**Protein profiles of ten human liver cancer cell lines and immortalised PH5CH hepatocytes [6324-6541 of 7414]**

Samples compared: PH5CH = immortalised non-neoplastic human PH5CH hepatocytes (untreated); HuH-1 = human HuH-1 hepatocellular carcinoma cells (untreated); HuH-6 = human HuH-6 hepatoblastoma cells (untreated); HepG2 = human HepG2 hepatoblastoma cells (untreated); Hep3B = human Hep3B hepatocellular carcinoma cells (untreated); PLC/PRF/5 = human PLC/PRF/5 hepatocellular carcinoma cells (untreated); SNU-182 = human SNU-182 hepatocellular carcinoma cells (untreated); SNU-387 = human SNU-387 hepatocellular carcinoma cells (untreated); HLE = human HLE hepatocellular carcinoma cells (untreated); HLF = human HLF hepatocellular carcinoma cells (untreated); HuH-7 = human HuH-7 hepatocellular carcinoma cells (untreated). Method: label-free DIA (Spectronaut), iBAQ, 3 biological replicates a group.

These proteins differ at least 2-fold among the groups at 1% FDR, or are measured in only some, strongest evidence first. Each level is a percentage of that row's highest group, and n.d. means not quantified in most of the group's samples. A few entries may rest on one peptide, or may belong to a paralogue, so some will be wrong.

gene,accession,protein,PH5CH,HuH-1,HuH-6,HepG2,Hep3B,PLC/PRF/5,SNU-182,SNU-387,HLE,HLF,HuH-7
EXTL2,Q9UBQ6,Exostosin-like 2,49,53,49,77,57,17,26,49,26,59,100
OTUD4,Q01804,OTU domain-containing protein 4,89,57,38,52,41,60,67,37,91,100,46
CTR9,Q6PD62,RNA polymerase-associated protein CTR9 homolog,97,92,90,80,100,94,78,45,96,100,77
OTULIN,Q96BN8,Ubiquitin thioesterase otulin,93,77,61,43,92,100,75,62,34,37,54
PFDN2,Q9UHV9,Prefoldin subunit 2,82,68,46,38,43,51,51,90,100,81,49
EXT1,Q16394,Exostosin-1,100,44,29,19,83,36,69,52,58,52,84
SPP2,Q13103,Secreted phosphoprotein 24,34,n.d.,n.d.,n.d.,40,n.d.,23,100,15,n.d.,65
MINDY3,Q9H8M7,Ubiquitin carboxyl-terminal hydrolase MINDY-3,45,49,65,38,67,65,65,100,89,84,42
FUBP1,Q96AE4,Far upstream element-binding protein 1,100,61,48,44,34,60,75,85,97,56,36
STAM,Q92783,Signal transducing adapter molecule 1,52,37,48,55,51,41,35,100,68,47,37
ABCC10,Q5T3U5,ATP-binding cassette sub-family C member 10,n.d.,n.d.,n.d.,100,49,15,31,n.d.,n.d.,n.d.,n.d.
HM13,Q8TCT9,Signal peptide peptidase,40,74,100,82,40,99,48,89,46,57,72
MAPK12,P53778,Mitogen-activated protein kinase 12,34,n.d.,84,34,50,69,100,41,35,17,84
AHI1,Q8N157,Jouberin,84,47,38,n.d.,51,34,30,43,100,75,67
MRPS18C,Q9Y3D5,Small ribosomal subunit protein bS18m,31,80,65,100,28,63,51,n.d.,47,45,52
SUN2,Q9UH99,SUN domain-containing protein 2,42,24,30,100,53,25,17,93,27,49,25
MRPL42,Q9Y6G3,Large ribosomal subunit protein mL42,47,84,69,100,44,58,29,24,23,46,51
GRPEL1,Q9HAV7,"GrpE protein homolog 1, mitochondrial",100,73,61,75,78,59,47,38,86,84,88
ANKRD28,O15084,Serine/threonine-protein phosphatase 6 regulatory ankyrin repeat subunit A,13,100,40,57,62,21,32,54,48,40,17
DBNDD1,Q9H9R9,Dysbindin domain-containing protein 1,100,n.d.,37,18,39,n.d.,n.d.,n.d.,n.d.,n.d.,n.d.
EIF2B4,Q9UI10,Translation initiation factor eIF2B subunit delta,47,92,100,95,48,82,61,60,59,68,76
UEVLD,Q8IX04,Ubiquitin-conjugating enzyme E2 variant 3,42,55,35,29,25,100,35,22,83,82,44
EIF5A,P63241,Eukaryotic translation initiation factor 5A-1,48,100,48,43,49,56,36,25,28,56,46
IFIT1,P09914,Antiviral innate immune response effector IFIT1,52,34,34,41,40,47,14,100,24,51,n.d.
RPA3,P35244,Replication protein A 14 kDa subunit,73,64,46,46,45,59,73,59,100,90,68
AKTIP,Q9H8T0,AKT-interacting protein,n.d.,50,63,80,26,87,67,n.d.,100,66,52
ZNF239,Q16600,Zinc finger protein 239,30,75,44,n.d.,35,n.d.,n.d.,n.d.,100,77,n.d.
C19orf47,Q8N9M1,Uncharacterized protein C19orf47,49,54,52,53,74,89,44,29,100,78,64
NUP155,O75694,Nuclear pore complex protein Nup155,100,60,69,79,89,61,98,71,46,59,73
FILIP1,Q7Z7B0,Filamin-A-interacting protein 1,18,23,41,35,43,36,37,25,100,50,28
POLE2,P56282,DNA polymerase epsilon subunit 2,64,62,22,24,22,28,n.d.,n.d.,100,92,41
XPNPEP3,Q9NQH7,Xaa-Pro aminopeptidase 3,100,44,51,57,73,40,68,55,52,37,75
NCOA6,Q14686,Nuclear receptor coactivator 6,79,59,78,69,82,42,49,36,58,62,100
MPV17L2,Q567V2,Mpv17-like protein 2,63,26,31,31,100,54,46,43,37,29,51
SOX6,P35712,Transcription factor SOX-6,42,77,n.d.,20,100,27,n.d.,27,n.d.,23,74
EXOSC6,Q5RKV6,Exosome complex component MTR3,89,100,58,84,88,39,70,42,98,65,90
CPSF7,Q8N684,Cleavage and polyadenylation specificity factor subunit 7,60,61,61,50,58,45,100,44,59,46,82
OAF,Q86UD1,Out at first protein homolog,n.d.,82,29,100,14,73,n.d.,n.d.,n.d.,n.d.,26
ALG13,Q9NP73,UDP-N-acetylglucosamine transferase subunit ALG13,55,46,35,49,51,100,83,77,71,65,60
ZC3HC1,Q86WB0,Zinc finger C3HC-type protein 1,73,69,54,84,100,66,68,55,51,47,75
LEG1,Q6P5S2,Protein LEG1 homolog,100,78,n.d.,n.d.,78,60,n.d.,64,44,n.d.,26
GTPBP2,Q9BX10,GTP-binding protein 2,45,40,30,61,100,72,46,99,71,55,29
ZMYM1,Q5SVZ6,Zinc finger MYM-type protein 1,85,88,86,15,39,21,45,90,100,87,75
HERPUD1,Q15011,Homocysteine-responsive endoplasmic reticulum-resident ubiquitin-like domain member 1 protein,17,15,17,100,34,81,33,41,64,22,48
EXOC5,O00471,Exocyst complex component 5,69,86,47,65,71,82,94,100,63,66,77
UBQLN4,Q9NRR5,Ubiquilin-4,82,68,29,46,100,30,42,64,74,42,99
PPP6R3,Q5H9R7,Serine/threonine-protein phosphatase 6 regulatory subunit 3,59,45,48,39,100,61,41,94,46,56,79
TNS1,Q9HBL0,Tensin-1,49,36,42,30,30,47,87,100,30,37,56
CD82,P27701,CD82 antigen,100,n.d.,n.d.,n.d.,n.d.,n.d.,30,89,n.d.,n.d.,n.d.
WBP11,Q9Y2W2,WW domain-binding protein 11,76,66,74,72,78,98,28,51,100,78,97
HDLBP,Q00341,Vigilin,53,48,54,100,64,59,67,100,41,65,71
WDFY1,Q8IWB7,WD repeat and FYVE domain-containing protein 1,44,43,99,100,69,36,85,64,51,52,36
RPL10,P27635,Large ribosomal subunit protein uL16,78,94,98,89,75,100,84,40,83,92,67
VMA22,Q96NT0,Vacuolar ATPase assembly protein VMA22,60,45,55,44,45,97,100,53,75,41,26
HELZ,P42694,Probable helicase with zinc finger domain,59,57,50,72,100,48,58,38,25,35,71
FXYD2,P54710,Sodium/potassium-transporting ATPase subunit gamma,n.d.,n.d.,n.d.,23,23,100,n.d.,n.d.,n.d.,n.d.,n.d.
AASS,Q9UDR5,"Alpha-aminoadipic semialdehyde synthase, mitochondrial",73,13,57,100,38,41,69,48,18,29,35
PIGT,Q969N2,GPI-anchor transamidase component PIGT,31,38,47,52,47,100,58,67,47,69,40
PGM2,Q96G03,Phosphopentomutase,61,54,46,66,83,78,100,50,59,78,58
WASHC2A,Q641Q2,WASH complex subunit 2A,79,73,51,40,42,61,66,76,100,65,57
NLRX1,Q86UT6,NLR family member X1,58,51,79,90,100,19,n.d.,82,60,23,45
MRPL20,Q9BYC9,Large ribosomal subunit protein bL20m,54,59,71,100,61,61,49,42,39,46,37
SPPL2B,Q8TCT7,Signal peptide peptidase-like 2B,30,18,17,36,100,15,22,37,18,24,84
RUFY1,Q96T51,RUN and FYVE domain-containing protein 1,67,55,92,54,65,53,100,93,76,56,44
GLE1,Q53GS7,mRNA export factor GLE1,85,64,76,52,43,53,60,77,56,100,38
TARBP2,Q15633,RISC-loading complex subunit TARBP2,48,85,65,55,88,79,100,44,71,77,97
APBA3,O96018,Amyloid-beta A4 precursor protein-binding family A member 3,38,72,28,46,100,30,35,71,31,37,65
NSMCE1,Q8WV22,Non-structural maintenance of chromosomes element 1 homolog,82,43,58,89,68,59,32,36,100,67,45
UNC119B,A6NIH7,Protein unc-119 homolog B,67,49,100,68,95,50,86,53,58,77,64
PRRC2C,Q9Y520,Protein PRRC2C,45,100,46,34,47,41,34,23,33,41,40
DSC2,Q02487,Desmocollin-2,n.d.,n.d.,100,82,65,n.d.,27,35,n.d.,n.d.,55
ALKBH2,Q6NS38,DNA oxidative demethylase ALKBH2,77,86,69,77,25,89,12,n.d.,80,100,n.d.
ARHGAP32,A7KAX9,Rho GTPase-activating protein 32,21,14,12,41,26,21,71,100,71,17,11
RBM5,P52756,RNA-binding protein 5,65,51,69,100,75,65,71,43,75,69,48
RPS19BP1,Q86WX3,Active regulator of SIRT1,79,75,67,100,69,89,65,35,96,89,65
SESN1,Q9Y6P5,Sestrin-1,n.d.,21,100,20,n.d.,36,n.d.,n.d.,n.d.,n.d.,20
PMEPA1,Q969W9,Protein TMEPAI,20,n.d.,n.d.,n.d.,n.d.,n.d.,56,100,n.d.,n.d.,n.d.
STK32C,Q86UX6,Serine/threonine-protein kinase 32C,47,100,43,39,n.d.,55,35,22,45,31,n.d.
ATG14,Q6ZNE5,Beclin 1-associated autophagy-related key regulator,65,73,90,41,37,68,100,18,40,28,77
FBXL8,Q96CD0,F-box/LRR-repeat protein 8,n.d.,18,27,43,n.d.,12,18,100,16,16,14
MOB4,Q9Y3A3,MOB-like protein phocein,50,47,51,99,40,80,75,43,84,100,99
ACAD8,Q9UKU7,"Isobutyryl-CoA dehydrogenase, mitochondrial",31,100,75,71,44,49,74,66,72,53,44
CSNK1G1,Q9HCP0,Casein kinase I isoform gamma-1,44,48,97,51,32,100,35,26,38,49,25
MED20,Q9H944,Mediator of RNA polymerase II transcription subunit 20,64,68,100,76,67,52,61,40,87,88,58
CHMP4B,Q9H444,Charged multivesicular body protein 4b,70,49,55,42,44,64,61,100,64,65,53
SYMPK,Q92797,Symplekin,73,68,55,100,97,87,86,43,66,82,79
METTL5,Q9NRN9,rRNA N(6)-adenosine-methyltransferase METTL5,58,81,100,59,70,67,62,22,69,58,65
MRPL33,O75394,Large ribosomal subunit protein bL33m,51,74,65,100,48,50,65,44,63,48,46
TCF7L2,Q9NQB0,Transcription factor 7-like 2,66,99,100,91,75,53,49,73,27,19,54
SRA1,Q9HD15,Steroid receptor RNA activator 1,84,73,76,55,38,53,60,59,100,82,59
METTL2B,Q6P1Q9,tRNA N(3)-cytidine methyltransferase METTL2B,65,57,74,34,60,100,34,52,75,64,43
MRPS16,Q9Y3D3,Small ribosomal subunit protein bS16m,90,74,69,100,56,50,69,52,61,49,46
NFIL3,Q16649,Nuclear factor interleukin-3-regulated protein,28,n.d.,21,100,86,46,n.d.,n.d.,65,n.d.,95
SF3B4,Q15427,Splicing factor 3B subunit 4,72,67,50,58,100,54,46,76,80,75,59
CCNY,Q8ND76,Cyclin-Y,43,40,33,77,40,41,71,100,48,69,30
SMAD5,Q99717,Mothers against decapentaplegic homolog 5,49,51,41,32,98,51,59,100,74,74,76
YTHDF3,Q7Z739,YTH domain-containing family protein 3,100,43,74,44,61,56,77,55,66,51,98
EIF3M,Q7L2H7,Eukaryotic translation initiation factor 3 subunit M,55,97,88,79,58,67,65,48,86,100,53
CDC26,Q8NHZ8,Anaphase-promoting complex subunit CDC26,78,56,62,46,62,100,66,73,31,42,63
KAT2A,Q92830,Histone acetyltransferase KAT2A,100,32,77,66,63,69,n.d.,26,65,47,31
NSUN7,Q8NE18,Putative methyltransferase NSUN7,44,44,55,44,43,35,100,49,59,44,33
BABAM2,Q9NXR7,BRISC and BRCA1-A complex member 2,71,63,90,78,46,82,89,100,79,77,55
PRMT1,Q99873,Protein arginine N-methyltransferase 1,62,72,44,70,92,76,80,41,73,100,93
TYW1,Q9NV66,S-adenosyl-L-methionine-dependent tRNA 4-demethylwyosine synthase TYW1,55,52,36,64,19,100,33,13,27,28,28
FBXO4,Q9UKT5,F-box only protein 4,56,85,48,21,23,60,29,100,62,66,14
RHBDD1,Q8TEB9,Rhomboid-related protein 4,23,28,n.d.,n.d.,n.d.,33,42,100,n.d.,n.d.,n.d.
FCRLB,Q6BAA4,Fc receptor-like B,32,n.d.,17,n.d.,n.d.,n.d.,n.d.,100,n.d.,n.d.,n.d.
ESYT1,Q9BSJ8,Extended synaptotagmin-1,56,84,40,55,56,84,40,87,100,56,93
RNF13,O43567,E3 ubiquitin-protein ligase RNF13,75,48,29,57,73,100,36,65,n.d.,52,75
TECR,Q9NZ01,Very-long-chain enoyl-CoA reductase,50,47,42,100,85,95,50,91,26,38,96
POLR1C,O15160,DNA-directed RNA polymerases I and III subunit RPAC1,90,55,53,77,63,76,47,55,100,78,46
AKNA,Q7Z591,Microtubule organization protein AKNA,39,n.d.,24,13,36,n.d.,43,100,38,14,19
NEDD8,Q15843,Ubiquitin-like protein NEDD8,76,64,38,80,73,53,100,68,93,65,81
HMGN4,O00479,High mobility group nucleosome-binding domain-containing protein 4,49,50,25,75,68,100,33,47,48,56,49
NUDC,Q9Y266,Nuclear migration protein nudC,54,45,100,82,77,65,48,67,85,81,83
PGS1,Q32NB8,"CDP-diacylglycerol--glycerol-3-phosphate 3-phosphatidyltransferase, mitochondrial",40,61,52,78,46,61,100,60,68,68,44
APH1A,Q96BI3,Gamma-secretase subunit APH-1A,38,41,59,42,47,100,41,44,56,68,31
SF3B5,Q9BWJ5,Splicing factor 3B subunit 5,91,48,34,49,94,30,87,70,79,52,100
GORASP1,Q9BQQ3,Golgi reassembly-stacking protein 1,24,74,84,56,62,78,70,43,100,68,59
ZCCHC13,Q8WW36,Zinc finger CCHC domain-containing protein 13,19,59,100,71,43,44,36,n.d.,27,58,63
ZMYM3,Q14202,Zinc finger MYM-type protein 3,78,68,72,66,81,68,79,19,66,62,100
CDK7,P50613,Cyclin-dependent kinase 7,65,84,64,56,75,62,69,39,80,100,64
COMMD10,Q9Y6G5,COMM domain-containing protein 10,81,46,52,40,30,30,63,100,62,42,44
RSRC2,Q7L4I2,Arginine/serine-rich coiled-coil protein 2,91,45,75,72,82,54,56,47,65,85,100
BAG1,Q99933,BAG family molecular chaperone regulator 1,26,100,54,71,90,75,70,47,29,15,64
RAD21,O60216,Double-strand-break repair protein rad21 homolog,100,78,59,66,75,47,72,69,75,59,74
RFFL,Q8WZ73,E3 ubiquitin-protein ligase rififylin,n.d.,100,37,34,14,33,n.d.,n.d.,n.d.,n.d.,34
GET4,Q7L5D6,Golgi to ER traffic protein 4 homolog,71,52,78,47,100,57,66,56,59,66,47
LPP,Q93052,Lipoma-preferred partner,55,39,61,64,50,49,48,100,38,63,56
PHF8,Q9UPP1,Histone lysine demethylase PHF8,60,67,60,100,42,48,56,73,40,39,47
BARD1,Q99728,BRCA1-associated RING domain protein 1,58,34,43,30,51,61,17,63,100,88,34
AP5Z1,O43299,AP-5 complex subunit zeta-1,93,64,72,52,100,49,61,79,88,63,43
EYA3,Q99504,Protein phosphatase EYA3,36,45,100,72,49,45,31,47,34,67,94
GATD1,Q8NB37,Glutamine amidotransferase-like class 1 domain-containing protein 1,64,84,69,68,72,53,70,100,95,95,46
LSM7,Q9UK45,U6 snRNA-associated Sm-like protein LSm7,63,33,36,44,92,44,36,100,65,30,41
CENPL,Q8N0S6,Centromere protein L,100,n.d.,n.d.,n.d.,13,n.d.,n.d.,84,57,51,n.d.
LSM14A,Q8ND56,Protein LSM14 homolog A,53,53,46,48,71,40,100,71,63,82,78
SAR1A,Q9NR31,Small COPII coat GTPase SAR1A,74,100,94,75,48,96,83,84,72,74,64
TTC9C,Q8N5M4,Tetratricopeptide repeat protein 9C,69,95,66,64,100,87,99,36,74,78,96
CANT1,Q8WVQ1,Soluble calcium-activated nucleotidase 1,47,29,33,48,52,100,52,72,69,31,40
DCUN1D3,Q8IWE4,DCN1-like protein 3,48,30,70,100,84,39,31,61,38,52,63
WDR37,Q9Y2I8,WD repeat-containing protein 37,39,100,40,66,26,40,73,42,16,36,27
NDUFB10,O96000,NADH dehydrogenase [ubiquinone] 1 beta subcomplex subunit 10,44,76,47,100,68,57,72,61,50,45,71
PHRF1,Q9P1Y6,PHD and RING finger domain-containing protein 1,70,85,67,81,100,52,61,61,86,80,38
CASP2,P42575,Caspase-2,100,85,67,61,55,37,48,88,57,49,83
USH1C,Q9Y6N9,Harmonin,n.d.,100,32,25,32,69,29,15,33,48,33
PLCH1,Q4KWH8,"1-phosphatidylinositol 4,5-bisphosphate phosphodiesterase eta-1",48,18,n.d.,89,46,58,46,100,47,47,56
CSNK1D,P48730,Casein kinase I isoform delta,47,62,77,69,100,74,66,22,45,49,85
MRPL27,Q9P0M9,Large ribosomal subunit protein bL27m,50,76,63,100,56,55,49,39,58,51,49
VANGL1,Q8TAA9,Vang-like protein 1,54,28,31,21,29,20,81,81,99,100,33
COX19,Q49B96,Cytochrome c oxidase assembly protein COX19,66,26,55,100,85,42,78,34,39,46,39
UFSP2,Q9NUQ7,Ufm1-specific protease 2,69,93,75,99,74,100,37,66,74,75,48
EXOSC8,Q96B26,Exosome complex component RRP43,85,92,46,75,100,30,64,48,86,56,67
EIF2B1,Q14232,Translation initiation factor eIF2B subunit alpha,55,45,74,77,84,100,72,57,61,75,59
SENP6,Q9GZR1,Sentrin-specific protease 6,45,71,26,52,62,32,58,44,80,74,100
HMGN1,P05114,Non-histone chromosomal protein HMG-14,100,16,48,30,69,54,62,20,45,64,95
ASCC2,Q9H1I8,Activating signal cointegrator 1 complex subunit 2,43,60,100,79,54,66,38,65,46,60,64
MRPL40,Q9NQ50,Large ribosomal subunit protein mL40,58,82,68,100,58,65,46,37,52,45,68
ZBTB40,Q9NUA8,Zinc finger and BTB domain-containing protein 40,n.d.,59,77,n.d.,66,n.d.,53,n.d.,21,100,41
MIF,P14174,Macrophage migration inhibitory factor,49,98,63,69,100,80,73,76,59,57,34
EIF5,P55010,Eukaryotic translation initiation factor 5,63,62,84,59,72,100,78,67,56,45,82
DCAF4L2,Q8NA75,DDB1- and CUL4-associated factor 4-like protein 2,n.d.,n.d.,n.d.,n.d.,n.d.,44,n.d.,n.d.,100,51,22
YRDC,Q86U90,Threonylcarbamoyl-AMP synthase,49,67,100,35,37,52,49,49,51,40,33
OCIAD1,Q9NX40,OCIA domain-containing protein 1,88,41,43,52,100,70,67,57,67,48,31
RAE1,P78406,mRNA export factor RAE1,73,77,75,78,64,59,100,45,58,51,54
MYH10,P35580,Myosin-10,53,31,54,38,38,33,100,79,25,68,53
RASSF7,Q02833,Ras association domain-containing protein 7,100,63,72,26,88,43,25,22,64,74,50
AP1B1,Q10567,AP-1 complex subunit beta-1,53,59,67,74,100,64,57,71,40,61,93
HPS6,Q86YV9,BLOC-2 complex member HPS6,100,94,82,47,56,93,83,74,91,73,29
ALG11,Q2TAA5,"GDP-Man:Man(3)GlcNAc(2)-PP-Dol alpha-1,2-mannosyltransferase",32,17,43,83,27,100,72,36,23,27,56
CAMKMT,Q7Z624,Calmodulin-lysine N-methyltransferase,26,26,100,86,50,44,72,n.d.,78,66,25
TEAD3,Q99594,Transcriptional enhancer factor TEF-5,49,27,100,97,44,34,76,n.d.,34,95,35
RSPRY1,Q96DX4,RING finger and SPRY domain-containing protein 1,13,30,16,73,23,17,29,26,100,44,26
UPRT,Q96BW1,Uracil phosphoribosyltransferase homolog,38,68,43,21,n.d.,100,100,33,86,89,n.d.
KAT6A,Q92794,Histone acetyltransferase KAT6A,100,29,31,36,60,30,35,n.d.,54,39,61
CEP97,Q8IW35,Centrosomal protein of 97 kDa,100,34,23,35,26,68,64,44,65,56,45
FASTKD3,Q14CZ7,"FAST kinase domain-containing protein 3, mitochondrial",100,59,24,89,41,24,47,36,59,20,21
MARCHF7,Q9H992,E3 ubiquitin-protein ligase MARCHF7,60,100,41,24,31,32,54,58,29,28,59
KLC4,Q9NSK0,Kinesin light chain 4,75,55,48,100,51,65,74,98,58,56,53
CISD3,P0C7P0,"CDGSH iron-sulfur domain-containing protein 3, mitochondrial",16,100,23,38,n.d.,63,n.d.,27,32,32,n.d.
TBC1D10A,Q9BXI6,TBC1 domain family member 10A,64,22,32,20,33,29,68,95,27,100,36
ITGB1BP1,O14713,Integrin beta-1-binding protein 1,97,47,38,43,34,61,30,100,66,86,33
WDR33,Q9C0J8,pre-mRNA 3' end processing protein WDR33,50,59,67,69,69,58,48,74,43,50,100
ZNF460,Q14592,Zinc finger protein 460,n.d.,37,22,100,24,26,56,n.d.,n.d.,55,36
PIGK,Q92643,GPI-anchor transamidase,32,32,51,52,39,100,62,43,45,66,42
RBM38,Q9H0Z9,RNA-binding protein 38,76,84,58,44,68,54,79,n.d.,100,57,62
ZPR1,O75312,Zinc finger protein ZPR1,44,35,42,29,41,23,41,44,100,44,35
CWC27,Q6UX04,Spliceosome-associated protein CWC27 homolog,60,63,56,60,54,40,57,62,100,77,59
DHRS13,Q6UX07,Dehydrogenase/reductase SDR family member 13,39,55,46,27,46,100,32,33,14,44,43
NCKAP1L,P55160,Nck-associated protein 1-like,23,59,71,100,32,76,50,n.d.,18,63,57
AP3D1,O14617,AP-3 complex subunit delta-1,40,88,47,76,65,80,61,100,59,80,81
PFKL,P17858,"ATP-dependent 6-phosphofructokinase, liver type",49,59,100,64,31,88,69,95,49,89,56
DHX38,Q92620,Pre-mRNA-splicing factor ATP-dependent RNA helicase PRP16,65,68,52,100,48,49,40,28,43,76,77
ZWILCH,Q9H900,Protein zwilch homolog,100,40,82,34,50,63,31,28,94,98,44
TMEM169,Q96HH4,Transmembrane protein 169,98,80,63,59,100,77,36,47,48,35,36
FIZ1,Q96SL8,Flt3-interacting zinc finger protein 1,30,49,51,44,100,46,50,n.d.,48,65,45
VPS53,Q5VIR6,Vacuolar protein sorting-associated protein 53 homolog,68,100,51,67,92,99,56,90,48,57,62
DYRK1B,Q9Y463,Dual specificity tyrosine-phosphorylation-regulated kinase 1B,n.d.,n.d.,n.d.,n.d.,100,18,86,n.d.,n.d.,n.d.,n.d.
TARS3,A2RTX5,"Threonine--tRNA ligase 2, cytoplasmic",69,61,66,59,91,72,100,73,40,60,44
RPP25L,Q8N5L8,Ribonuclease P protein subunit p25-like protein,61,66,80,100,80,90,56,71,65,67,48
WASHC4,Q2M389,WASH complex subunit 4,59,100,58,51,43,97,90,77,80,74,63
CMSS1,Q9BQ75,Protein CMSS1,46,100,60,59,37,46,71,29,67,47,50
FKRP,Q9H9S5,Ribitol 5-phosphate transferase FKRP,41,41,53,68,75,71,97,92,90,100,78
KIAA1958,Q8N8K9,Uncharacterized protein KIAA1958,n.d.,n.d.,80,100,67,n.d.,n.d.,n.d.,38,18,72
GUF1,Q8N442,"Translation factor GUF1, mitochondrial",42,33,37,100,72,47,32,15,26,16,16
BHLHA15,Q7RTS1,Class A basic helix-loop-helix protein 15,n.d.,100,n.d.,37,23,80,n.d.,n.d.,n.d.,n.d.,36
MLXIP,Q9HAP2,MLX-interacting protein,95,77,57,33,51,100,62,87,34,68,25
SMOC1,Q9H4F8,SPARC-related modular calcium-binding protein 1,n.d.,n.d.,n.d.,100,81,n.d.,14,29,n.d.,n.d.,28
CLSTN1,O94985,Calsyntenin-1,n.d.,19,100,56,n.d.,n.d.,n.d.,83,n.d.,48,47
MRPS17,Q9Y2R5,Small ribosomal subunit protein uS17m,86,76,77,100,60,52,68,63,69,56,46
BRPF1,P55201,Peregrin,100,55,47,52,81,37,68,89,66,64,61
ZNF891,A8MT65,Zinc finger protein 891,15,53,53,51,20,100,26,34,41,34,78
ANKRD17,O75179,Ankyrin repeat domain-containing protein 17,95,89,78,64,100,65,90,38,62,56,47
EIF2D,P41214,Eukaryotic translation initiation factor 2D,69,89,45,72,61,100,87,87,78,77,67
YPEL5,P62699,Protein yippee-like 5,56,33,30,59,75,59,91,61,53,100,64
RYR3,Q15413,Ryanodine receptor 3,100,34,40,48,47,47,97,94,64,58,53
HEXIM2,Q96MH2,Protein HEXIM2,21,29,53,100,25,47,26,15,25,23,20
MOCS3,O95396,Adenylyltransferase and sulfurtransferase MOCS3,100,55,49,75,28,78,76,29,36,80,25